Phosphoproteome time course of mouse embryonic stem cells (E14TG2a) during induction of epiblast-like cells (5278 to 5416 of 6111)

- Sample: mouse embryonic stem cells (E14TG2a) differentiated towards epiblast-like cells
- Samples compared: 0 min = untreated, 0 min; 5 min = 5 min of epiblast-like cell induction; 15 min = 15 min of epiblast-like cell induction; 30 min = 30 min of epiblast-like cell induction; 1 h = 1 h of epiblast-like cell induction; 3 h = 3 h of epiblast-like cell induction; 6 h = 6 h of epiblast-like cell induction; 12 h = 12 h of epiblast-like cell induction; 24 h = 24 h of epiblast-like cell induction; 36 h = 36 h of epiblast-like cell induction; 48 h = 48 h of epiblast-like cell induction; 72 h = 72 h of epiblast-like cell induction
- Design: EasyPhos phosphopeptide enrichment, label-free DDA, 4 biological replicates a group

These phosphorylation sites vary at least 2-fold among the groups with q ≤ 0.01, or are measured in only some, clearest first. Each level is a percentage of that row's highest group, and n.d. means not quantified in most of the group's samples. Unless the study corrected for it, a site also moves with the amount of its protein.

Gene name	Site	Protein id	Name	0 min	5 min	15 min	30 min	1 h	3 h	6 h	12 h	24 h	36 h	48 h	72 h
Clspn	S701	Q80YR7	Claspin	n.d.	100	78	53	38	42	60	66	42	32	47	47
Pkp2	T63	Q9CQ73	Plakophilin-2	n.d.	51	n.d.	n.d.	n.d.	n.d.	n.d.	37	47	93	100	75
Znf263	S312	Q8CF60	Zinc finger protein 263	75	100	93	96	100	75	38	35	52	54	54	57
Riox1	S107	Q9JJF3	Ribosomal oxygenase 1	56	100	49	73	n.d.	n.d.	n.d.	n.d.	15	30	37	n.d.
Dennd2c	S261	Q6P9P8	DENN domain-containing protein 2C	54	69	62	100	94	74	45	57	33	37	n.d.	n.d.
Sptbn1	S2318	Q62261	Spectrin beta chain, non-erythrocytic 1	n.d.	n.d.	55	n.d.	n.d.	13	24	100	39	18	23	71
Snx17	S409	Q8BVL3	Sorting nexin-17	n.d.	80	52	19	75	89	100	72	16	90	32	25
Dmtn	S333	Q9WV69	Dematin	100	74	n.d.	60	54	n.d.	51	56	27	n.d.	n.d.	n.d.
Srpk1	S335	O70551	SRSF protein kinase 1	n.d.	59	n.d.	n.d.	n.d.	36	n.d.	34	54	57	87	100
Tex2	S169	Q6ZPJ0	Testis-expressed protein 2	42	56	58	72	100	62	59	40	n.d.	n.d.	n.d.	n.d.
Kpna4	S60	O35343	Importin subunit alpha-3	37	53	52	63	53	58	73	81	83	100	84	92
Psrc1	S248	Q9D0P7	Proline/serine-rich coiled-coil protein 1	36	n.d.	n.d.	n.d.	n.d.	49	74	55	n.d.	100	51	n.d.
Rif1	S2211	Q6PR54	Telomere-associated protein RIF1	n.d.	42	36	n.d.	n.d.	58	73	49	81	100	70	63
Mcm6	S271	P97311	DNA replication licensing factor MCM6	45	41	38	63	43	44	44	42	58	76	100	77
Kdm5b	S1405	Q80Y84	Lysine-specific demethylase 5B	45	72	82	82	93	91	86	100	88	99	59	44
Rasip1	S286	Q3U0S6	Ras-interacting protein 1	n.d.	n.d.	n.d.	n.d.	n.d.	n.d.	n.d.	n.d.	n.d.	40	94	100
Stx4	S15	P70452	Syntaxin-4	84	95	93	91	85	85	80	72	66	50	57	100
Plekhg3	S1123	Q4VAC9	Pleckstrin homology domain-containing family G member 3	n.d.	40	70	20	22	35	n.d.	47	n.d.	84	n.d.	100
Pdxdc1	S748	Q99K01	Pyridoxal-dependent decarboxylase domain-containing protein 1	62	68	100	37	51	71	63	38	78	79	83	71
Nvl	T149	Q9DBY8	Nuclear valosin-containing protein-like	n.d.	n.d.	n.d.	n.d.	n.d.	n.d.	n.d.	n.d.	n.d.	100	66	46
Tns1	S1054	E9Q0S6	Tensin-1	40	100	57	73	45	86	58	77	37	33	n.d.	n.d.
Kpna6	S6	O35345	Importin subunit alpha-7	n.d.	45	n.d.	40	n.d.	35	50	57	84	100	87	43
Gsk3a	S21	Q2NL51	Glycogen synthase kinase-3 alpha	68	96	100	90	97	73	63	75	68	90	59	38
Pwwp3a	S105	Q6DID5	PWWP domain-containing DNA repair factor 3A	52	43	37	38	53	44	39	52	78	100	88	38
Zfp213	S153	E9QAW0	Zinc finger protein 213	87	89	64	89	89	71	86	100	65	76	42	49
Tdp1	S310	Q8BJ37	Tyrosyl-DNA phosphodiesterase 1	n.d.	35	n.d.	n.d.	n.d.	n.d.	n.d.	n.d.	n.d.	n.d.	79	100
Ccnl1	T331	Q52KE7	Cyclin-L1	n.d.	37	44	n.d.	41	54	71	59	44	36	53	100
Ahctf1	T1842	Q8CJF7	Protein ELYS	67	63	51	42	63	67	81	54	84	100	76	76
Eef2k	S77	O08796	Eukaryotic elongation factor 2 kinase	n.d.	63	33	88	93	100	79	62	n.d.	42	85	78
Eps15l1	S794	Q60902	Epidermal growth factor receptor substrate 15-like 1	40	40	n.d.	34	57	78	100	89	70	42	34	50
Gatad2b	S123	Q8VHR5	Transcriptional repressor p66-beta	100	60	58	54	64	81	74	72	53	46	48	42
Fam76b	T215	Q80XP8	Protein FAM76B	100	94	79	42	52	67	77	61	75	81	57	73
Ccdc86	S161	Q9JJ89	Coiled-coil domain-containing protein 86	32	60	55	55	68	55	70	63	65	82	100	77
Incenp	S273	Q9WU62	Inner centromere protein	51	51	49	51	53	62	77	64	100	97	78	58
Mki67	T1175	E9PVX6	Proliferation marker protein Ki-67	39	44	50	35	40	61	89	55	76	100	86	71
Nhsl1	S841	Q8CAF4	NHS-like protein 1	n.d.	100	33	27	16	n.d.	n.d.	n.d.	n.d.	n.d.	n.d.	n.d.
Cdk12	S681	Q14AX6	Cyclin-dependent kinase 12	56	48	45	43	45	38	66	33	49	52	99	100
Wnk1	S2024	P83741	Serine/threonine-protein kinase WNK1	99	81	90	79	93	99	99	100	89	94	48	51
Rab3ip	S218	Q68EF0	Rab-3A-interacting protein	35	43	62	64	100	65	49	n.d.	56	89	72	54
Cdk13	S437	Q69ZA1	Cyclin-dependent kinase 13	37	46	44	68	72	61	54	58	75	100	91	69
Maf1	S68	Q9D0U6	Repressor of RNA polymerase III transcription MAF1 homolog	n.d.	n.d.	n.d.	28	n.d.	37	n.d.	47	68	100	34	n.d.
Zbed3	S201	Q9D0L1	Zinc finger BED domain-containing protein 3	n.d.	57	63	47	48	n.d.	n.d.	n.d.	51	100	42	64
Dlg1	S443	Q811D0	Disks large homolog 1	n.d.	81	100	48	25	30	n.d.	n.d.	36	45	27	n.d.
Sgo2a	S987 and/or T997	Q7TSY8	Shugoshin 2A	n.d.	100	51	n.d.	n.d.	54	66	36	44	41	n.d.	38
Gigyf2	S20	Q6Y7W8	GRB10-interacting GYF protein 2	n.d.	90	100	n.d.	37	n.d.	n.d.	n.d.	n.d.	n.d.	n.d.	n.d.
Dhx8	S250	A2A4P0	ATP-dependent RNA helicase DHX8	34	43	53	58	59	74	79	100	91	86	98	61
Eef2	T435	P58252	Elongation factor 2	n.d.	n.d.	43	n.d.	n.d.	n.d.	n.d.	n.d.	n.d.	59	100	93
Eef1d	S133	P57776	Elongation factor 1-delta	48	74	34	68	52	52	45	72	100	57	76	52
Eef2k	S76	O08796	Eukaryotic elongation factor 2 kinase	n.d.	60	n.d.	85	100	94	91	n.d.	35	42	n.d.	63
Mtcl1	S610	Q3UHU5	Microtubule cross-linking factor 1	n.d.	n.d.	26	33	n.d.	50	n.d.	34	60	88	100	85
Stt3b	S496	Q3TDQ1	Dolichyl-diphosphooligosaccharide--protein glycosyltransferase subunit STT3B	50	89	n.d.	74	96	100	72	41	n.d.	25	10	70
Samd1	S150	D3YXK1	Sterile alpha motif domain-containing protein 1	68	83	76	73	64	44	50	60	100	77	77	54
Dnttip2	S42	Q8R2M2	Deoxynucleotidyltransferase terminal-interacting protein 2	100	32	61	30	49	75	46	31	18	n.d.	27	75
Dtl	S680	Q3TLR7	Denticleless protein homolog	n.d.	n.d.	33	n.d.	100	n.d.	n.d.	n.d.	n.d.	n.d.	n.d.	n.d.
Rabgef1	S124	Q9JM13	Rab5 GDP/GTP exchange factor	100	n.d.	n.d.	n.d.	56	59	93	71	79	86	n.d.	36
L1td1	S715	Q587J6	LINE-1 type transposase domain-containing protein 1	n.d.	36	n.d.	46	n.d.	n.d.	38	45	88	77	69	100
Cdk18	S109	Q04899	Cyclin-dependent kinase 18	91	n.d.	86	100	86	51	n.d.	n.d.	36	n.d.	n.d.	n.d.
Pkp4	S775	Q68FH0	Plakophilin-4	100	61	77	58	67	48	73	59	44	38	36	56
Chd9	S2302	Q8BYH8	Chromodomain-helicase-DNA-binding protein 9	40	n.d.	38	n.d.	n.d.	n.d.	n.d.	40	n.d.	72	63	100
Gpa33	S312	Q9JKA5	Cell surface A33 antigen	79	65	44	57	64	73	78	75	96	100	43	n.d.
Fam83h	S835	Q148V8	Protein FAM83H	n.d.	39	n.d.	41	n.d.	58	69	77	82	100	74	83
R3hdm1	S399 and/or S404	E9Q9Q2	R3H domain containing 1	92	96	100	91	89	61	55	n.d.	41	n.d.	n.d.	42
Trim28	S681	Q62318	Transcription intermediary factor 1-beta	28	41	n.d.	26	23	n.d.	15	n.d.	n.d.	10	100	49
Iws1	S248	Q8C1D8	Protein IWS1 homolog	37	62	61	69	73	84	88	100	82	94	80	75
Ddx20	S679	Q9JJY4	Probable ATP-dependent RNA helicase DDX20	70	60	56	56	58	45	52	58	70	91	100	95
Msh6	S14	P54276	DNA mismatch repair protein Msh6	54	83	85	65	69	58	63	70	90	100	70	47
Nusap1	S337	Q9ERH4	Nucleolar and spindle-associated protein 1	58	66	64	41	57	88	97	43	100	79	54	92
Znf516	S845	Q7TSH3	Zinc finger protein 516	100	93	n.d.	n.d.	84	63	72	n.d.	42	n.d.	n.d.	33
Tp53bp1	S1115	P70399	TP53-binding protein 1	33	38	45	50	39	35	38	39	47	56	100	88
Tns1	S1535	E9Q0S6	Tensin-1	64	59	50	53	53	49	62	100	65	n.d.	n.d.	n.d.
Styxl2	S503	Q148W8	Serine/threonine/tyrosine-interacting-like protein 2	n.d.	35	n.d.	50	34	48	41	100	71	88	n.d.	n.d.
Tns3	T632	Q5SSZ5	Tensin-3	76	81	49	43	35	46	56	61	100	94	40	n.d.
Dennd4b	S732	Q3U1Y4	DENN domain-containing protein 4B	n.d.	n.d.	n.d.	41	59	100	93	n.d.	n.d.	n.d.	n.d.	71
Plekha7	S478	Q3UIL6	Pleckstrin homology domain-containing family A member 7	60	97	100	97	97	80	50	45	48	62	46	50
Smg6	T478 and/or S483	P61406	Telomerase-binding protein EST1A	n.d.	36	55	76	100	53	n.d.	n.d.	30	70	n.d.	n.d.
Phrf1	S1379	A6H619	PHD and RING finger domain-containing protein 1	88	74	66	40	38	53	88	86	n.d.	n.d.	69	100
Ndrg2	S338	Q9QYG0	Protein NDRG2	34	69	35	100	93	71	51	45	38	37	33	57
Ddx21	S155	Q9JIK5	Nucleolar RNA helicase 2	46	41	45	66	42	37	38	53	55	53	100	74
Entr1	S238	A2AIW0	Endosome-associated-trafficking regulator 1	n.d.	43	48	75	86	87	95	90	85	100	63	n.d.
Hirip3	S152	Q8BLH7	HIRA-interacting protein 3	58	64	53	80	67	49	41	58	89	100	84	56
Map1a	S991	Q9QYR6	Microtubule-associated protein 1A	47	59	55	66	42	34	42	57	55	100	99	72
Zfx	S269	P17012	Zinc finger X-chromosomal protein	79	76	81	100	79	56	56	45	42	49	54	61
Plekhm1	S466	Q7TSI1	Pleckstrin homology domain-containing family M member 1	n.d.	100	91	76	62	n.d.	n.d.	n.d.	65	86	41	34
Gatad2a	T322	Q8CHY6	Transcriptional repressor p66 alpha	46	35	37	n.d.	n.d.	n.d.	65	n.d.	n.d.	n.d.	100	89
Sipa1l2	S1488	Q80TE4	Signal-induced proliferation-associated 1-like protein 2	97	83	74	68	69	87	100	71	60	45	62	44
Bltp3a	S942	B2KF50	Bridge-like lipid transfer protein family member 3A	74	100	80	99	80	83	70	67	50	38	51	65
Kti12	S157	Q9D1R2	Protein KTI12 homolog	61	36	51	57	51	53	43	69	69	86	100	84
Yipf6	S7	Q8BR70	Protein YIPF6	100	93	88	95	74	81	88	71	51	46	75	67
Trip12	S975	G5E870	E3 ubiquitin-protein ligase TRIP12	68	35	41	46	50	57	57	67	77	100	91	n.d.
Kmt2c	S1221	Q8BRH4	Histone-lysine N-methyltransferase	n.d.	41	54	100	77	79	75	81	69	n.d.	76	n.d.
Akap12	S276	Q9WTQ5	A-kinase anchor protein 12	n.d.	25	59	100	22	n.d.	n.d.	n.d.	n.d.	n.d.	n.d.	n.d.
Srrm1	S795	Q52KI8	Serine/arginine repetitive matrix protein 1	55	44	53	48	52	63	67	80	100	87	94	52
Larp4b	S667	Q6A0A2	La-related protein 4B	100	65	59	38	n.d.	53	65	51	n.d.	78	n.d.	44
Rrp8	S58	Q9DB85	Ribosomal RNA-processing protein 8	87	53	65	45	54	53	69	56	46	43	53	100
Sin3a	S10	Q60520	Paired amphipathic helix protein Sin3a	65	100	99	62	48	47	65	52	73	71	45	57
Sfmbt1	S772	Q9JMD1	Scm-like with four MBT domains protein 1	34	49	50	47	63	56	58	41	40	41	70	100
Gigyf2	S190	Q6Y7W8	GRB10-interacting GYF protein 2	51	90	100	39	46	60	81	46	57	63	n.d.	65
Birc6	S580	O88738	Baculoviral IAP repeat-containing protein 6	n.d.	n.d.	n.d.	n.d.	n.d.	67	90	99	94	47	90	100
Trim44	S322	Q9QXA7	Tripartite motif-containing protein 44	n.d.	n.d.	n.d.	n.d.	n.d.	n.d.	n.d.	69	91	100	27	n.d.
Igf2bp3	S165	Q9CPN8	Insulin-like growth factor 2 mRNA-binding protein 3	93	100	78	85	71	74	87	74	60	54	46	52
Setx	S640	A2AKX3	Probable helicase senataxin	66	50	37	n.d.	n.d.	41	63	65	70	100	63	47
Arfgef1	S394	G3X9K3	Brefeldin A-inhibited guanine nucleotide-exchange protein 1	52	34	38	65	68	84	96	100	94	99	66	68
Tbc1d5	S546	Q80XQ2	TBC1 domain family member 5	100	54	38	n.d.	n.d.	n.d.	n.d.	n.d.	n.d.	n.d.	58	71
Smg7	S732	Q5RJH6	Nonsense-mediated mRNA decay factor SMG7	48	61	56	54	69	83	100	86	84	91	48	34
Kif16b	S566 and/or S575	B1AVY7	Kinesin-like protein KIF16B	n.d.	n.d.	n.d.	84	n.d.	43	73	100	60	59	37	60
Src	S17	P05480	Proto-oncogene tyrosine-protein kinase Src	70	91	100	88	81	61	55	66	51	38	44	42
Pard3	S393	Q99NH2	Partitioning defective 3 homolog	n.d.	35	n.d.	n.d.	n.d.	n.d.	34	n.d.	100	88	n.d.	80
Ubr7	S263	Q8BU04	Putative E3 ubiquitin-protein ligase UBR7	n.d.	100	76	78	40	24	n.d.	n.d.	38	36	79	31
Ogfr	S403	Q99PG2	Opioid growth factor receptor	60	64	58	75	58	42	35	42	n.d.	58	100	78
Casp8ap2	S1516	Q9WUF3	CASP8-associated protein 2	44	95	83	52	59	67	74	100	81	98	92	80
Brwd1	S1812	Q921C3	Bromodomain and WD repeat-containing protein 1	83	94	100	95	83	94	78	96	82	92	66	41
Nfatc3	S366	P97305	Nuclear factor of activated T-cells, cytoplasmic 3	64	100	85	n.d.	49	38	43	47	39	67	58	76
Raver1	S576	Q9CW46	Ribonucleoprotein PTB-binding 1	42	78	100	93	78	43	60	69	78	82	56	39
Xkr5	S559	Q5GH66	XK-related protein 5	45	41	n.d.	n.d.	n.d.	n.d.	n.d.	n.d.	66	58	63	100
Zmynd8	S656	A2A484	Zinc finger, MYND-type containing 8	n.d.	n.d.	n.d.	n.d.	n.d.	n.d.	n.d.	n.d.	n.d.	n.d.	26	100
Poldip3	S127	Q8BG81	Polymerase delta-interacting protein 3	38	49	42	53	56	40	61	55	73	100	71	46
Hmmr	T61	Q00547	Hyaluronan mediated motility receptor	n.d.	91	100	n.d.	n.d.	n.d.	52	n.d.	52	40	n.d.	n.d.
Slc16a1	S491	P53986	Monocarboxylate transporter 1	71	56	55	52	47	52	48	49	49	56	68	100
Clasp1	S1088	Q80TV8	CLIP-associating protein 1	44	38	37	38	67	58	60	52	89	76	87	100
Hectd1	S633	Q69ZR2	E3 ubiquitin-protein ligase HECTD1	100	70	85	97	96	80	93	76	81	36	54	83
Ibtk	S1046	Q6ZPR6	Inhibitor of Bruton tyrosine kinase	53	57	56	63	71	42	45	64	72	97	99	100
Znf592	S359	Q8BHZ4	Zinc finger protein 592	66	46	51	56	52	65	68	42	42	63	87	100
Ngfr	S316	Q9Z0W1	Tumor necrosis factor receptor superfamily member 16	100	52	29	68	34	47	55	83	55	21	n.d.	n.d.
Raf1	S289	Q99N57	RAF proto-oncogene serine/threonine-protein kinase	n.d.	86	72	100	77	59	18	22	33	46	26	n.d.
Ahnak	S5630	E9Q616	AHNAK nucleoprotein	23	100	60	39	30	n.d.	n.d.	n.d.	n.d.	n.d.	n.d.	n.d.
Sart3	S10	Q9JLI8	Spliceosome associated factor 3, U4/U6 recycling protein	29	98	70	n.d.	100	n.d.	87	n.d.	18	49	12	12
Dnajc2	S617	P54103	DnaJ homolog subfamily C member 2	37	68	66	37	47	47	82	53	90	91	100	n.d.
Cbx3	S176	P23198	Chromobox protein homolog 3	48	50	50	46	42	44	36	38	57	34	100	76
Eif4g1	T212	Q6NZJ6	Eukaryotic translation initiation factor 4 gamma 1	100	34	41	46	n.d.	n.d.	66	48	21	24	n.d.	23
Sh3bp5l	T339	Q99LH9	SH3 domain-binding protein 5-like	51	42	55	100	94	94	84	99	90	97	75	86
Septin11	S9	Q8C1B7	Septin-11	37	n.d.	41	49	44	n.d.	46	58	77	64	78	100
Nop56	S521	Q9D6Z1	Nucleolar protein 56	57	51	57	n.d.	45	80	99	60	74	100	64	91
Plekha7	S609	Q3UIL6	Pleckstrin homology domain-containing family A member 7	64	89	55	100	69	61	58	63	62	74	50	37
Mrtfb	S537	P59759	Myocardin-related transcription factor B	53	66	59	71	91	60	48	44	93	100	62	59
Amotl2	S755	Q8K371	Angiomotin-like protein 2	90	69	44	35	48	73	72	97	94	100	37	36
Arvcf	T286	P98203	Splicing regulator ARVCF	86	94	70	68	37	n.d.	39	70	100	70	54	47
Brwd1	S1810	Q921C3	Bromodomain and WD repeat-containing protein 1	80	93	100	94	83	95	79	96	82	89	66	41
Epb41l4a	S448	P52963	Band 4.1-like protein 4A	29	100	n.d.	82	15	n.d.	17	26	54	n.d.	26	n.d.
Topors	S901	Q80Z37	E3 ubiquitin-protein ligase Topors	39	45	43	79	91	80	69	92	99	100	45	39